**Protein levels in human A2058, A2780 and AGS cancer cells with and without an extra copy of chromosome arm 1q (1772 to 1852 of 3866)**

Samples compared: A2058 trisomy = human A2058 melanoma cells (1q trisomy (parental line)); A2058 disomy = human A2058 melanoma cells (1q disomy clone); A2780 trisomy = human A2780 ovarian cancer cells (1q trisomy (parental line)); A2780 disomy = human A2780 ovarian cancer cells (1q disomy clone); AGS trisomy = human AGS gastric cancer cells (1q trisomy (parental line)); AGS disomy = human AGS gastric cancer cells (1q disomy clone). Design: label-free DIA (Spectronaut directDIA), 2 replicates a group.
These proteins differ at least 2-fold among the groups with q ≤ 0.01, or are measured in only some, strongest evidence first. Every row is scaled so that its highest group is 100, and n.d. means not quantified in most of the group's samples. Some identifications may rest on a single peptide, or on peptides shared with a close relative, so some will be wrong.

* SCLY – Selenocysteine lyase — A2058 trisomy = 68, A2058 disomy = 50, A2780 trisomy = 100, A2780 disomy = 95, AGS trisomy = 40, AGS disomy = 30
* NAGPA – N-acetylglucosamine-1-phosphodiester alpha-N-acetylglucosaminidase — A2058 trisomy = 93, A2058 disomy = 100, A2780 trisomy = 32, A2780 disomy = 32, AGS trisomy = 31, AGS disomy = 47
* NUB1 – NEDD8 ultimate buster 1 — A2058 trisomy = 44, A2058 disomy = 72, A2780 trisomy = 38, A2780 disomy = 42, AGS trisomy = 100, AGS disomy = 96
* RUNX1 – Runt-related transcription factor 1 — A2058 trisomy = 20, A2058 disomy = 37, A2780 trisomy = n.d., A2780 disomy = 39, AGS trisomy = 100, AGS disomy = 97
* COX6C – Cytochrome c oxidase subunit 6C — A2058 trisomy = 92, A2058 disomy = 100, A2780 trisomy = 32, A2780 disomy = 38, AGS trisomy = 62, AGS disomy = 63
* CAV2 – Caveolin-2 — A2058 trisomy = 11, A2058 disomy = 100, A2780 trisomy = n.d., A2780 disomy = n.d., AGS trisomy = n.d., AGS disomy = n.d.
* DDI2 – Protein DDI1 homolog 2 — A2058 trisomy = 53, A2058 disomy = 36, A2780 trisomy = 100, A2780 disomy = 90, AGS trisomy = 39, AGS disomy = 41
* SIPA1 – Signal-induced proliferation-associated protein 1 — A2058 trisomy = 97, A2058 disomy = 90, A2780 trisomy = 87, A2780 disomy = 100, AGS trisomy = 28, AGS disomy = 28
* SCRN1 – Secernin-1 — A2058 trisomy = 77, A2058 disomy = 100, A2780 trisomy = 75, A2780 disomy = 92, AGS trisomy = 40, AGS disomy = 20
* GPI – Glucose-6-phosphate isomerase — A2058 trisomy = 69, A2058 disomy = 59, A2780 trisomy = 35, A2780 disomy = 35, AGS trisomy = 100, AGS disomy = 81
* EXOG – Nuclease EXOG, mitochondrial — A2058 trisomy = 84, A2058 disomy = 100, A2780 trisomy = 89, A2780 disomy = 82, AGS trisomy = 36, AGS disomy = 31
* TM9SF2 – Transmembrane 9 superfamily member 2 — A2058 trisomy = 78, A2058 disomy = 100, A2780 trisomy = 37, A2780 disomy = 43, AGS trisomy = 86, AGS disomy = 96
* ERP44 – Endoplasmic reticulum resident protein 44 — A2058 trisomy = 59, A2058 disomy = 63, A2780 trisomy = 37, A2780 disomy = 46, AGS trisomy = 88, AGS disomy = 100
* TERF2 – Telomeric repeat-binding factor 2 — A2058 trisomy = 100, A2058 disomy = 90, A2780 trisomy = 89, A2780 disomy = 63, AGS trisomy = 31, AGS disomy = 36
* SLC25A19 – Mitochondrial thiamine pyrophosphate carrier — A2058 trisomy = 100, A2058 disomy = 65, A2780 trisomy = 80, A2780 disomy = 79, AGS trisomy = 30, AGS disomy = 39
* BPNT1 – 3'(2'),5'-bisphosphate nucleotidase 1 — A2058 trisomy = 100, A2058 disomy = 59, A2780 trisomy = 53, A2780 disomy = 37, AGS trisomy = 87, AGS disomy = 54
* CAP1 – Adenylyl cyclase-associated protein 1 — A2058 trisomy = 66, A2058 disomy = 74, A2780 trisomy = 34, A2780 disomy = 41, AGS trisomy = 96, AGS disomy = 100
* SMARCB1 – SWI/SNF-related matrix-associated actin-dependent regulator of chromatin subfamily B member 1 — A2058 trisomy = 91, A2058 disomy = 79, A2780 trisomy = 44, A2780 disomy = 38, AGS trisomy = 100, AGS disomy = 91
* ADI1 – Acireductone dioxygenase — A2058 trisomy = 71, A2058 disomy = 35, A2780 trisomy = 85, A2780 disomy = 73, AGS trisomy = 100, AGS disomy = 87
* GPATCH2 – G patch domain-containing protein 2 — A2058 trisomy = 36, A2058 disomy = 25, A2780 trisomy = 100, A2780 disomy = 86, AGS trisomy = 53, AGS disomy = 42
* NASP – Nuclear autoantigenic sperm protein — A2058 trisomy = 42, A2058 disomy = 36, A2780 trisomy = 89, A2780 disomy = 100, AGS trisomy = 49, AGS disomy = 49
* PLEKHA1 – Pleckstrin homology domain-containing family A member 1 — A2058 trisomy = 35, A2058 disomy = 33, A2780 trisomy = 34, A2780 disomy = 32, AGS trisomy = 100, AGS disomy = 90
* CEACAM5 – Cell adhesion molecule CEACAM5 — A2058 trisomy = 49, A2058 disomy = 18, A2780 trisomy = n.d., A2780 disomy = n.d., AGS trisomy = 89, AGS disomy = 100
* NEDD1 – Protein NEDD1 — A2058 trisomy = 37, A2058 disomy = 37, A2780 trisomy = 54, A2780 disomy = 64, AGS trisomy = 74, AGS disomy = 100
* RBMS1 – RNA-binding motif, single-stranded-interacting protein 1 — A2058 trisomy = 84, A2058 disomy = 100, A2780 trisomy = 44, A2780 disomy = 51, AGS trisomy = 31, AGS disomy = 44
* GNG10 – Guanine nucleotide-binding protein G(I)/G(S)/G(O) subunit gamma-10 — A2058 trisomy = 25, A2058 disomy = 40, A2780 trisomy = 68, A2780 disomy = 100, AGS trisomy = 87, AGS disomy = 85
* NPEPL1 – Probable aminopeptidase NPEPL1 — A2058 trisomy = 26, A2058 disomy = 29, A2780 trisomy = n.d., A2780 disomy = n.d., AGS trisomy = 100, AGS disomy = 100
* MRM3 – rRNA methyltransferase 3, mitochondrial — A2058 trisomy = 100, A2058 disomy = 94, A2780 trisomy = 80, A2780 disomy = 80, AGS trisomy = 38, AGS disomy = 43
* TNFRSF21 – Tumor necrosis factor receptor superfamily member 21 — A2058 trisomy = 15, A2058 disomy = 100, A2780 trisomy = n.d., A2780 disomy = 13, AGS trisomy = 51, AGS disomy = 57
* POLE – DNA polymerase epsilon catalytic subunit A — A2058 trisomy = 45, A2058 disomy = 37, A2780 trisomy = 100, A2780 disomy = 84, AGS trisomy = 43, AGS disomy = 40
* YAP1 – Transcriptional coactivator YAP1 — A2058 trisomy = 33, A2058 disomy = 38, A2780 trisomy = 56, A2780 disomy = 59, AGS trisomy = 73, AGS disomy = 100
* GOSR2 – Golgi SNAP receptor complex member 2 — A2058 trisomy = 75, A2058 disomy = 100, A2780 trisomy = 30, A2780 disomy = 31, AGS trisomy = 39, AGS disomy = 56
* GALT – Galactose-1-phosphate uridylyltransferase — A2058 trisomy = 51, A2058 disomy = 27, A2780 trisomy = 41, A2780 disomy = 45, AGS trisomy = 100, AGS disomy = 73
* TRIM11 – E3 ubiquitin-protein ligase TRIM11 — A2058 trisomy = 62, A2058 disomy = 51, A2780 trisomy = 40, A2780 disomy = 34, AGS trisomy = 100, AGS disomy = 98
* DCAF16 – DDB1- and CUL4-associated factor 16 — A2058 trisomy = 78, A2058 disomy = 79, A2780 trisomy = 100, A2780 disomy = 98, AGS trisomy = 28, AGS disomy = 38
* CYB561 – Transmembrane ascorbate-dependent reductase CYB561 — A2058 trisomy = 60, A2058 disomy = 100, A2780 trisomy = 29, A2780 disomy = 29, AGS trisomy = 68, AGS disomy = 49
* PAWR – PRKC apoptosis WT1 regulator protein — A2058 trisomy = 33, A2058 disomy = 35, A2780 trisomy = 44, A2780 disomy = 56, AGS trisomy = 76, AGS disomy = 100
* TMEM263 – Transmembrane protein 263 — A2058 trisomy = 100, A2058 disomy = 81, A2780 trisomy = 69, A2780 disomy = 86, AGS trisomy = 40, AGS disomy = 37
* DNAJC5 – DnaJ homolog subfamily C member 5 — A2058 trisomy = 56, A2058 disomy = 60, A2780 trisomy = 29, A2780 disomy = 43, AGS trisomy = 94, AGS disomy = 100
* PTGFRN – Prostaglandin F2 receptor negative regulator — A2058 trisomy = 100, A2058 disomy = 89, A2780 trisomy = 68, A2780 disomy = 39, AGS trisomy = 71, AGS disomy = 86
* GINS1 – DNA replication complex GINS protein PSF1 — A2058 trisomy = 46, A2058 disomy = 34, A2780 trisomy = 100, A2780 disomy = 87, AGS trisomy = 37, AGS disomy = 42
* CDK1 – Cyclin-dependent kinase 1 — A2058 trisomy = 39, A2058 disomy = 34, A2780 trisomy = 100, A2780 disomy = 90, AGS trisomy = 42, AGS disomy = 35
* TNFAIP2 – Tumor necrosis factor alpha-induced protein 2 — A2058 trisomy = 37, A2058 disomy = 64, A2780 trisomy = 12, A2780 disomy = 67, AGS trisomy = 94, AGS disomy = 100
* CTPS2 – CTP synthase 2 — A2058 trisomy = 54, A2058 disomy = 39, A2780 trisomy = 100, A2780 disomy = 99, AGS trisomy = 73, AGS disomy = 60
* CTNNBIP1 – Beta-catenin-interacting protein 1 — A2058 trisomy = 47, A2058 disomy = 34, A2780 trisomy = 28, A2780 disomy = 27, AGS trisomy = 79, AGS disomy = 100
* SEC24A – Protein transport protein Sec24A — A2058 trisomy = 95, A2058 disomy = 88, A2780 trisomy = 40, A2780 disomy = 42, AGS trisomy = 87, AGS disomy = 100
* STK17A – Serine/threonine-protein kinase 17A — A2058 trisomy = 55, A2058 disomy = 100, A2780 trisomy = 14, A2780 disomy = 15, AGS trisomy = 67, AGS disomy = 69
* MPI – Mannose-6-phosphate isomerase — A2058 trisomy = 83, A2058 disomy = 100, A2780 trisomy = 69, A2780 disomy = 80, AGS trisomy = 31, AGS disomy = 39
* CIRBP – Cold-inducible RNA-binding protein — A2058 trisomy = 29, A2058 disomy = 30, A2780 trisomy = 89, A2780 disomy = 100, AGS trisomy = 72, AGS disomy = 50
* DHDDS – Dehydrodolichyl diphosphate synthase complex subunit DHDDS — A2058 trisomy = 23, A2058 disomy = 46, A2780 trisomy = 100, A2780 disomy = 94, AGS trisomy = 35, AGS disomy = 43
* NOA1 – Nitric oxide-associated protein 1 — A2058 trisomy = 89, A2058 disomy = 92, A2780 trisomy = 100, A2780 disomy = 96, AGS trisomy = 39, AGS disomy = 40
* CASP4 – Caspase-4 — A2058 trisomy = 58, A2058 disomy = 100, A2780 trisomy = 43, A2780 disomy = n.d., AGS trisomy = 38, AGS disomy = 26
* FERMT1 – Fermitin family homolog 1 — A2058 trisomy = 46, A2058 disomy = 26, A2780 trisomy = 48, A2780 disomy = 56, AGS trisomy = 94, AGS disomy = 100
* DDB1 – DNA damage-binding protein 1 — A2058 trisomy = 43, A2058 disomy = 40, A2780 trisomy = 58, A2780 disomy = 58, AGS trisomy = 90, AGS disomy = 100
* TPD52L1 – Tumor protein D53 — A2058 trisomy = 39, A2058 disomy = 17, A2780 trisomy = n.d., A2780 disomy = n.d., AGS trisomy = n.d., AGS disomy = 100
* PPM1A – Protein phosphatase 1A — A2058 trisomy = 68, A2058 disomy = 56, A2780 trisomy = 43, A2780 disomy = 41, AGS trisomy = 100, AGS disomy = 95
* DHRS7 – Dehydrogenase/reductase SDR family member 7 — A2058 trisomy = 39, A2058 disomy = 63, A2780 trisomy = 29, A2780 disomy = 27, AGS trisomy = 97, AGS disomy = 100
* TMA16 – Translation machinery-associated protein 16 — A2058 trisomy = 57, A2058 disomy = 56, A2780 trisomy = 100, A2780 disomy = 77, AGS trisomy = 34, AGS disomy = 32
* RBM42 – RNA-binding protein 42 — A2058 trisomy = 44, A2058 disomy = 39, A2780 trisomy = 59, A2780 disomy = 49, AGS trisomy = 91, AGS disomy = 100
* DIAPH1 – Protein diaphanous homolog 1 — A2058 trisomy = 44, A2058 disomy = 57, A2780 trisomy = 42, A2780 disomy = 46, AGS trisomy = 100, AGS disomy = 96
* TNIK – TRAF2 and NCK-interacting protein kinase — A2058 trisomy = 65, A2058 disomy = 49, A2780 trisomy = 19, A2780 disomy = 21, AGS trisomy = 100, AGS disomy = 74
* NLN – Neurolysin, mitochondrial — A2058 trisomy = 57, A2058 disomy = 39, A2780 trisomy = 81, A2780 disomy = 75, AGS trisomy = 99, AGS disomy = 100
* PANK4 – 4'-phosphopantetheine phosphatase — A2058 trisomy = 32, A2058 disomy = 34, A2780 trisomy = 62, A2780 disomy = 100, AGS trisomy = 72, AGS disomy = 77
* RECQL4 – ATP-dependent DNA helicase Q4 — A2058 trisomy = 90, A2058 disomy = 100, A2780 trisomy = 43, A2780 disomy = 30, AGS trisomy = 42, AGS disomy = 39
* TMEM94 – Transmembrane protein 94 — A2058 trisomy = 64, A2058 disomy = 60, A2780 trisomy = 100, A2780 disomy = 60, AGS trisomy = n.d., AGS disomy = 19
* CRIM1 – Cysteine-rich motor neuron 1 protein — A2058 trisomy = n.d., A2058 disomy = 100, A2780 trisomy = n.d., A2780 disomy = n.d., AGS trisomy = 18, AGS disomy = 29
* CD58 – Lymphocyte function-associated antigen 3 — A2058 trisomy = 58, A2058 disomy = 100, A2780 trisomy = 24, A2780 disomy = 32, AGS trisomy = 46, AGS disomy = 45
* DYNC2I2 – Cytoplasmic dynein 2 intermediate chain 2 — A2058 trisomy = 33, A2058 disomy = 22, A2780 trisomy = 100, A2780 disomy = 79, AGS trisomy = 35, AGS disomy = 25
* PRDX1 – Peroxiredoxin-1 — A2058 trisomy = 36, A2058 disomy = 35, A2780 trisomy = 53, A2780 disomy = 49, AGS trisomy = 83, AGS disomy = 100
* DDHD2 – Triacylglycerol hydrolase DDHD2 — A2058 trisomy = 34, A2058 disomy = 30, A2780 trisomy = 91, A2780 disomy = 93, AGS trisomy = 95, AGS disomy = 100
* HOMER1 – Homer protein homolog 1 — A2058 trisomy = 27, A2058 disomy = 29, A2780 trisomy = 62, A2780 disomy = 100, AGS trisomy = 28, AGS disomy = 32
* NEK4 – Serine/threonine-protein kinase Nek4 — A2058 trisomy = 45, A2058 disomy = 30, A2780 trisomy = 91, A2780 disomy = 100, AGS trisomy = 51, AGS disomy = 47
* HDDC2 – 5'-deoxynucleotidase HDDC2 — A2058 trisomy = 100, A2058 disomy = 74, A2780 trisomy = 37, A2780 disomy = 37, AGS trisomy = 99, AGS disomy = 100
* NCOA7 – Nuclear receptor coactivator 7 — A2058 trisomy = 87, A2058 disomy = 100, A2780 trisomy = 16, A2780 disomy = 34, AGS trisomy = 42, AGS disomy = 39
* SPECC1 – Cytospin-B — A2058 trisomy = 80, A2058 disomy = 100, A2780 trisomy = 40, A2780 disomy = 56, AGS trisomy = 86, AGS disomy = 95
* ZNF654 – Zinc finger protein 654 — A2058 trisomy = 29, A2058 disomy = 15, A2780 trisomy = 100, A2780 disomy = 70, AGS trisomy = n.d., AGS disomy = n.d.
* CHCHD4 – Mitochondrial intermembrane space import and assembly protein 40 — A2058 trisomy = 100, A2058 disomy = 89, A2780 trisomy = 62, A2780 disomy = 85, AGS trisomy = 29, AGS disomy = 33
* POU3F3 – POU domain, class 3, transcription factor 3 — A2058 trisomy = 86, A2058 disomy = 21, A2780 trisomy = 100, A2780 disomy = 73, AGS trisomy = 23, AGS disomy = n.d.
* SH3TC1/SH3TC2 – SH3 domain and tetratricopeptide repeat-containing protein 1 — A2058 trisomy = 100, A2058 disomy = 66, A2780 trisomy = n.d., A2780 disomy = n.d., AGS trisomy = 30, AGS disomy = 25
* PPP2R5E – Serine/threonine-protein phosphatase 2A 56 kDa regulatory subunit epsilon isoform — A2058 trisomy = 41, A2058 disomy = 43, A2780 trisomy = 47, A2780 disomy = 45, AGS trisomy = 100, AGS disomy = 91
* PINX1 – PIN2/TERF1-interacting telomerase inhibitor 1 — A2058 trisomy = 45, A2058 disomy = 40, A2780 trisomy = 100, A2780 disomy = 90, AGS trisomy = 32, AGS disomy = 40